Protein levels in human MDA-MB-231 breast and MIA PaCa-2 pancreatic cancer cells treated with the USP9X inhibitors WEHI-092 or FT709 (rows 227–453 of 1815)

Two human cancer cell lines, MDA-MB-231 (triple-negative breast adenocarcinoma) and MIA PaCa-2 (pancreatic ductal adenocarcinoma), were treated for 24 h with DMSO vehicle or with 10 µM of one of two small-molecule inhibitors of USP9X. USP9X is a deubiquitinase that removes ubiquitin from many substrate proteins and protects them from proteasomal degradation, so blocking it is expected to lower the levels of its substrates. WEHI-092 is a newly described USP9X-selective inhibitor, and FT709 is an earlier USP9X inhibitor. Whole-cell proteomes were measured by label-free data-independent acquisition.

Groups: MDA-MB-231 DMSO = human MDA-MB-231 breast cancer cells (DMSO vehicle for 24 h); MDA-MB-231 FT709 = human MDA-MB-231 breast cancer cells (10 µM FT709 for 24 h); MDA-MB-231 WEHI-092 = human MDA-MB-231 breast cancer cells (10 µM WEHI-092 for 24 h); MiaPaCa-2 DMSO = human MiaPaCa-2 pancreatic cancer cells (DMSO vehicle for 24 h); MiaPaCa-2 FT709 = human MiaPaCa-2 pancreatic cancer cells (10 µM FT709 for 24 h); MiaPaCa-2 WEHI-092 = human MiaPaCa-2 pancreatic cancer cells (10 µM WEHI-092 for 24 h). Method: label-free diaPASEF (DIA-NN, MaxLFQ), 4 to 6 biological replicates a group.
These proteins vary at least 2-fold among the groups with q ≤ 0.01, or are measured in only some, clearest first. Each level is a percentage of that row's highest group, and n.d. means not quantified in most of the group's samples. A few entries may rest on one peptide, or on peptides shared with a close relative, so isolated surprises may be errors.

Gene name	Protein	MDA-MB-231 DMSO	MDA-MB-231 FT709	MDA-MB-231 WEHI-092	MiaPaCa-2 DMSO	MiaPaCa-2 FT709	MiaPaCa-2 WEHI-092
HADHB	Trifunctional enzyme subunit beta, mitochondrial	36	38	42	91	97	100
MAPRE2	Microtubule-associated protein RP/EB family member 2	100	70	64	13	n.d.	n.d.
PHGDH	D-3-phosphoglycerate dehydrogenase	39	40	36	100	98	82
DNAJC2	DnaJ homolog subfamily C member 2	33	30	35	100	97	93
RAB2A/RAB2B	Ras-related protein Rab-2A	34	35	36	91	100	100
ANXA5	Annexin A5	99	100	97	33	35	35
CCPG1	Cell cycle progression protein 1	24	24	27	71	91	100
GSDME	Gasdermin-E	100	98	87	36	34	34
ECI1	Enoyl-CoA delta isomerase 1, mitochondrial	30	33	32	95	100	98
PELP1	Proline-, glutamic acid- and leucine-rich protein 1	38	37	34	100	100	97
TPM4	Tropomyosin alpha-4 chain	91	100	92	32	34	35
KIFC1	Kinesin-like protein KIFC1	100	91	91	26	25	31
TMEM177	Transmembrane protein 177	18	25	25	88	90	100
CORO1C	Coronin-1C	94	96	100	37	37	38
GTF2I	General transcription factor II-I	43	43	37	100	97	87
MICAL2	[F-actin]-monooxygenase MICAL2	96	100	96	30	30	29
TAGLN2	Transgelin-2	100	91	73	39	35	31
RBM28	RNA-binding protein 28	37	39	38	85	95	100
DARS2	Aspartate--tRNA ligase, mitochondrial	37	39	36	95	100	92
S100A13	Protein S100-A13	100	94	88	33	30	26
CTH	Cystathionine gamma-lyase	34	38	39	96	100	92
SMS	Spermine synthase	35	33	32	93	95	100
ACYP2	Acylphosphatase-2	100	97	70	24	24	21
PSAT1	Phosphoserine aminotransferase	36	41	37	98	100	90
PAPSS1	Bifunctional 3'-phosphoadenosine 5'-phosphosulfate synthase 1	99	100	97	40	36	34
WDHD1	WD repeat and HMG-box DNA-binding protein 1	89	95	100	25	28	28
HSPE1	10 kDa heat shock protein, mitochondrial	29	34	35	92	100	100
CTNNB1	Catenin beta-1	94	100	94	18	16	25
HADHA	Trifunctional enzyme subunit alpha, mitochondrial	39	40	45	91	95	100
SLC25A6	ADP/ATP translocase 3	20	31	30	74	91	100
SH3BGRL3	SH3 domain-binding glutamic acid-rich-like protein 3	100	80	69	31	21	21
ACAA2	3-ketoacyl-CoA thiolase, mitochondrial	36	36	33	98	97	100
SCRN1	Secernin-1	97	100	96	34	31	31
HLA-A	HLA class I histocompatibility antigen, A alpha chain	94	97	100	27	30	34
PPP3R1	Calcineurin subunit B type 1	100	98	93	29	27	24
TBC1D4	TBC1 domain family member 4	90	98	100	28	30	27
MTRES1	Mitochondrial transcription rescue factor 1	20	24	22	86	98	100
DHRS7	Dehydrogenase/reductase SDR family member 7	31	31	36	83	86	100
RAB7A	Ras-related protein Rab-7a	38	39	43	88	97	100
GNPDA1	Glucosamine-6-phosphate deaminase 1	32	29	28	100	97	89
GPT2	Alanine aminotransferase 2	23	34	34	84	91	100
PLPP1	Phospholipid phosphatase 1	33	33	28	94	100	93
CYB5B	Cytochrome b5 type B	29	27	30	99	100	87
FARSB	Phenylalanine--tRNA ligase beta subunit	40	40	39	96	100	100
ARHGEF18	Rho guanine nucleotide exchange factor 18	100	93	94	24	23	30
COX15	Heme A synthase COX15	29	32	33	100	96	88
MOSPD2	Motile sperm domain-containing protein 2	27	32	29	89	98	100
NCL	Nucleolin	34	40	37	83	96	100
RRP1	Ribosomal RNA processing protein 1 homolog A	35	39	40	87	95	100
CRYZ	Quinone oxidoreductase	38	40	44	98	97	100
FN3K	Fructosamine-3-kinase	20	22	15	100	85	69
CTNNA1	Catenin alpha-1	100	100	90	39	37	35
NIPSNAP2	Protein NipSnap homolog 2	32	33	27	100	99	100
PHLDB2	Pleckstrin homology-like domain family B member 2	40	34	34	100	76	73
CGAS	Cyclic GMP-AMP synthase	97	100	87	34	34	36
CTSC	Dipeptidyl peptidase 1	77	83	100	21	25	26
ABCB8	Mitochondrial potassium channel ATP-binding subunit	22	28	26	77	94	100
ACTN1	Alpha-actinin-1	100	94	91	38	40	39
GNG12	Guanine nucleotide-binding protein G(I)/G(S)/G(O) subunit gamma-12	100	87	75	24	27	21
ERAP1	Endoplasmic reticulum aminopeptidase 1	96	100	85	40	42	33
ATP5F1C	ATP synthase F(1) complex subunit gamma, mitochondrial	35	39	41	84	93	100
PYGL/PYGB/PYGM	Glycogen phosphorylase, liver form	33	30	31	100	92	80
TP53	Cellular tumor antigen p53	39	43	32	100	84	74
ACADSB	Short/branched chain specific acyl-CoA dehydrogenase, mitochondrial	33	35	42	93	96	100
GSTP1	Glutathione S-transferase P	39	38	34	100	100	92
CYCS	Cytochrome c	32	33	36	100	100	94
HEXB	Beta-hexosaminidase subunit beta	34	35	37	98	99	100
SOD1	Superoxide dismutase [Cu-Zn]	35	34	35	98	100	99
NIPSNAP1	Protein NipSnap homolog 1	29	27	25	100	94	90
ASL	Argininosuccinate lyase	34	35	30	100	94	90
MAP1LC3B2/MAP1LC3B/MAP1LC3A	Microtubule-associated protein 1 light chain 3 beta 2	24	28	32	54	81	100
OCIAD2	OCIA domain-containing protein 2	92	82	100	30	31	33
TRAM2	Translocating chain-associated membrane protein 2	94	100	97	29	29	33
CAT	Catalase	100	93	91	40	37	36
RAI14	Ankycorbin	100	99	91	33	28	29
RAB27A	Ras-related protein Rab-27A	84	100	96	17	25	29
NUSAP1	Nucleolar and spindle-associated protein 1	95	100	99	20	27	31
RAB43	Ras-related protein Rab-43	27	29	32	71	87	100
DNAJC19	Mitochondrial import inner membrane translocase subunit TIM14	32	36	40	90	100	96
MYL6B/MYL6	Myosin light chain 6B	100	75	73	31	27	22
RHBDD2	Rhomboid domain-containing protein 2	24	25	24	100	90	86
TOP2A/TOP2B	DNA topoisomerase 2-alpha	87	94	100	38	40	43
PTPN1	Tyrosine-protein phosphatase non-receptor type 1	86	91	100	37	41	43
MAIP1	m-AAA protease-interacting protein 1, mitochondrial	33	33	37	86	92	100
AHNAK2	Protein AHNAK2	39	39	34	100	81	68
SMARCA2/SMARCA4	SWI/SNF-related matrix-associated actin-dependent regulator of chromatin subfamily A member 2	97	100	93	30	29	33
VAMP8	Vesicle-associated membrane protein 8	100	98	100	29	23	29
NUDT19	Acyl-coenzyme A diphosphatase NUDT19	38	39	37	99	99	100
MFGE8	Lactadherin	98	100	96	12	11	17
SMARCC2/SMARCC1	SWI/SNF complex subunit SMARCC2	97	100	94	33	34	36
PITRM1	Presequence protease, mitochondrial	41	39	43	95	96	100
ECHS1	Enoyl-CoA hydratase, mitochondrial	38	40	41	92	93	100
IGF2BP2	Insulin-like growth factor 2 mRNA-binding protein 2	38	41	45	93	100	95
SPG7	Mitochondrial inner membrane m-AAA protease component paraplegin	27	26	29	97	98	100
SUPV3L1	ATP-dependent RNA helicase SUPV3L1, mitochondrial	41	41	47	94	98	100
PRDX4	Peroxiredoxin-4	41	42	43	96	100	98
SLBP	Histone RNA hairpin-binding protein	100	83	93	19	20	21
GSTK1	Glutathione S-transferase kappa 1	38	38	37	100	97	88
PSPH	Phosphoserine phosphatase	37	43	36	96	100	91
ANXA4	Annexin A4	39	38	35	100	95	89
MYL6	Myosin light polypeptide 6	100	79	73	33	31	24
NLN	Neurolysin, mitochondrial	40	39	35	100	95	89
PDCD11	Protein RRP5 homolog	40	42	45	84	91	100
TIMM17B	Mitochondrial import inner membrane translocase subunit Tim17-B	31	34	37	92	96	100
MYBBP1A	Myb-binding protein 1A	39	42	43	91	99	100
SLC33A1	Acetyl-coenzyme A transporter 1	29	34	34	72	83	100
PMPCA	Mitochondrial-processing peptidase subunit alpha	38	41	41	91	95	100
PSAP	Prosaposin	38	37	38	96	97	100
TMA7	Translation machinery-associated protein 7	100	99	99	41	32	30
MPRIP	Myosin phosphatase Rho-interacting protein	100	100	91	37	35	34
CD9	CD9 antigen	21	25	28	57	67	100
RIC8A	Chaperone Ric-8A	100	91	95	39	36	36
ACADS	Short-chain specific acyl-CoA dehydrogenase, mitochondrial	25	24	24	100	94	96
SLC16A3	Monocarboxylate transporter 4	96	91	100	35	37	39
MAN2A1	Alpha-mannosidase 2	90	94	100	42	40	34
FERMT1	Fermitin family homolog 1	34	32	26	100	87	80
TIMMDC1	Complex I assembly factor TIMMDC1, mitochondrial	27	26	26	86	87	100
IKBIP	Inhibitor of nuclear factor kappa-B kinase-interacting protein	94	97	100	39	43	41
OAT	Ornithine aminotransferase, mitochondrial	39	40	39	90	91	100
GIPC1	PDZ domain-containing protein GIPC1	100	81	95	54	32	42
NIP7	60S ribosome subunit biogenesis protein NIP7 homolog	35	36	38	83	92	100
PRC1	Protein regulator of cytokinesis 1	100	92	97	33	32	35
CNN2	Calponin-2	100	85	99	47	36	40
SPTB/SPTBN1	Spectrin beta chain, erythrocytic	100	91	100	20	17	17
WDR4	tRNA (guanine-N(7)-)-methyltransferase non-catalytic subunit WDR4	32	36	31	96	100	99
PLK1	Serine/threonine-protein kinase PLK1	97	100	98	22	24	30
SLAIN2	SLAIN motif-containing protein 2	100	88	92	37	33	35
GALK2	N-acetylgalactosamine kinase	29	29	34	96	100	98
SERPINB9	Serpin B9	46	46	37	100	99	93
PKN1	Serine/threonine-protein kinase N1	100	85	73	33	27	24
SMTN	Smoothelin	74	74	100	16	9	16
ERBIN	Erbin	100	98	96	39	34	41
IFRD1	Interferon-related developmental regulator 1	36	23	30	92	93	100
FMNL2	Formin-like protein 2	22	24	23	100	100	94
RUVBL1	RuvB-like 1	42	45	48	94	98	100
MYO1B	Unconventional myosin-Ib	95	100	97	38	43	46
TBL2	Transducin beta-like protein 2	40	43	45	91	100	99
UFL1	E3 UFM1-protein ligase 1	47	47	43	96	100	99
CCDC71L	Coiled-coil domain-containing protein 71L	34	35	25	97	100	90
RMND1	Required for meiotic nuclear division protein 1 homolog	29	31	34	91	98	100
PBK	Lymphokine-activated killer T-cell-originated protein kinase	99	100	91	36	35	36
GDF15	Growth/differentiation factor 15	12	10	12	31	55	100
MCCC1	Methylcrotonoyl-CoA carboxylase subunit alpha, mitochondrial	38	38	40	97	99	100
SOD2	Superoxide dismutase [Mn], mitochondrial	32	32	38	75	87	100
GABARAPL2	Gamma-aminobutyric acid receptor-associated protein-like 2	36	30	35	71	89	100
ME2/ME3	NAD-dependent malic enzyme, mitochondrial	30	31	33	91	100	100
CSRP1	Cysteine and glycine-rich protein 1	100	95	95	42	37	37
PDIA3	Protein disulfide-isomerase A3	43	43	45	88	100	91
RBBP9	Serine hydrolase RBBP9	100	87	89	29	26	28
TEX10	Testis-expressed protein 10	40	42	41	95	100	98
SLC2A1	Solute carrier family 2, facilitated glucose transporter member 1	86	100	80	37	43	50
PHLDA1	Pleckstrin homology-like domain family A member 1	100	87	82	46	39	25
DHPS	Deoxyhypusine synthase	94	100	94	35	34	35
SLC38A7	Sodium-coupled neutral amino acid transporter 7	27	32	26	100	88	83
AGK	Acylglycerol kinase, mitochondrial	41	43	38	95	100	100
RB1	Retinoblastoma-associated protein	100	96	100	35	35	42
ISG15	Ubiquitin-like protein ISG15	100	81	90	38	36	31
TACC3	Transforming acidic coiled-coil-containing protein 3	81	80	100	22	23	30
AFG3L2	Mitochondrial inner membrane m-AAA protease component AFG3L2	41	43	40	90	92	100
GTF3C3	General transcription factor 3C polypeptide 3	30	38	35	91	100	100
FAM162A	Protein FAM162A	33	33	38	89	100	96
CTNNA2/CTNNA1	Catenin alpha-2	94	100	86	39	34	42
RCL1	RNA 3'-terminal phosphate cyclase-like protein	34	39	36	91	94	100
PEX11B	Peroxisomal membrane protein 11B	30	34	39	91	90	100
PTK2	Focal adhesion kinase 1	100	78	74	51	32	34
MYO6	Unconventional myosin-VI	99	92	100	46	45	41
PAK1IP1	p21-activated protein kinase-interacting protein 1	37	38	40	81	93	100
COTL1	Coactosin-like protein	40	43	41	89	95	100
PKP2	Plakophilin-2	99	80	100	31	27	30
TNFRSF10B	Tumor necrosis factor receptor superfamily member 10B	30	34	32	71	100	86
CYP51A1	Lanosterol 14-alpha demethylase	37	41	72	55	69	100
NDRG1	Protein NDRG1	100	78	74	33	34	30
PLBD1	Phospholipase B-like 1	20	28	13	100	93	89
NES	Nestin	100	93	81	30	25	28
CAVIN2	Caveolae-associated protein 2	41	45	51	90	100	97
SCO1	Protein SCO1 homolog, mitochondrial	34	36	44	88	89	100
EEF2	Elongation factor 2	46	45	44	97	100	93
RIGI	Antiviral innate immune response receptor RIG-I	99	100	98	33	32	25
SPAG9	C-Jun-amino-terminal kinase-interacting protein 4	45	47	48	100	98	96
PDIA6	Protein disulfide-isomerase A6	43	42	47	86	100	95
NRDC	Nardilysin	100	96	99	43	44	42
SFPQ/NONO	Splicing factor, proline- and glutamine-rich	6	17	15	43	69	100
VRK1	Serine/threonine-protein kinase VRK1	88	99	100	35	36	36
APOBEC3B	DNA dC->dU-editing enzyme APOBEC-3B	100	93	69	38	27	38
PCYT1A	Choline-phosphate cytidylyltransferase A	44	41	44	100	97	95
HSPA1A/HSPA1B/HSPA1L	Heat shock 70 kDa protein 1A	96	97	100	39	45	43
PGM5	Phosphoglucomutase-like protein 5	91	100	94	23	21	16
SFXN4	Sideroflexin-4	34	32	34	92	99	100
SMARCA4	SWI/SNF-related matrix-associated actin-dependent regulator of chromatin subfamily A member 4	91	100	93	36	36	36
GFM2	Ribosome-releasing factor 2, mitochondrial	29	35	33	94	100	97
NDUFAF7	Protein arginine methyltransferase NDUFAF7, mitochondrial	30	30	38	92	99	100
ARHGAP29	Rho GTPase-activating protein 29	100	84	94	24	23	22
SELENOT	Thioredoxin reductase-like selenoprotein T	32	28	32	100	89	92
GAMT	Guanidinoacetate N-methyltransferase	100	85	87	20	21	25
ELMO2	Engulfment and cell motility protein 2	100	95	93	34	33	33
DHRS4	Dehydrogenase/reductase SDR family member 4	34	35	32	88	99	100
AURKB	Aurora kinase B	93	93	100	24	27	30
CYSTM1	Cysteine-rich and transmembrane domain-containing protein 1	28	23	39	98	100	97
CARS2	Probable cysteine--tRNA ligase, mitochondrial	33	33	35	95	97	100
SLC25A12	Electrogenic aspartate/glutamate antiporter SLC25A12, mitochondrial	40	41	43	96	97	100
LSS	Lanosterol synthase	43	43	43	97	100	98
ARAP1	Arf-GAP with Rho-GAP domain, ANK repeat and PH domain-containing protein 1	100	95	95	39	29	32
CLDN4/CLDN3/CLDN9/…	Claudin-4	27	24	22	79	78	100
RNF114	E3 ubiquitin-protein ligase RNF114	100	71	83	44	29	34
KIF4A	Chromosome-associated kinesin KIF4A	100	94	85	40	44	41
GLMP	Glycosylated lysosomal membrane protein	77	86	100	21	24	n.d.
NUCB2	Nucleobindin-2	43	46	50	86	100	93
PGM2	Phosphopentomutase	91	92	100	45	43	45
KCNN4	Intermediate conductance calcium-activated potassium channel protein 4	35	37	28	100	93	96
WFS1	Wolframin	94	99	100	40	44	45
DCAKD	Dephospho-CoA kinase domain-containing protein	32	31	29	100	98	94
ABHD14B	Putative protein-lysine deacylase ABHD14B	45	40	34	100	92	71
FDFT1	Squalene synthase	37	32	41	93	99	100
YWHAG	14-3-3 protein gamma	39	41	39	100	96	90
DECR2	Peroxisomal 2,4-dienoyl-CoA reductase [(3E)-enoyl-CoA-producing]	35	38	36	97	100	93
DPCD	Protein DPCD	26	31	52	100	78	89
PSME1	Proteasome activator complex subunit 1	86	94	100	44	41	40
TOP1/TOP1MT	DNA topoisomerase 1	32	38	45	71	93	100
RABGGTA	Geranylgeranyl transferase type-2 subunit alpha	92	100	80	41	40	36
NFAT5	Nuclear factor of activated T-cells 5	30	35	46	91	98	100
ATP5F1B	ATP synthase F(1) complex subunit beta, mitochondrial	42	41	45	86	92	100
MTCH2	Mitochondrial carrier homolog 2	39	40	40	92	94	100
SLC38A1	Sodium-coupled neutral amino acid symporter 1	36	45	40	80	93	100
PUS7	Pseudouridylate synthase 7 homolog	41	42	40	100	96	93
BPHL	Serine hydrolase BPHL	35	38	42	100	96	99
S100A16	Protein S100-A16	100	82	75	18	16	23
TSFM	Elongation factor Ts, mitochondrial	40	44	44	93	100	99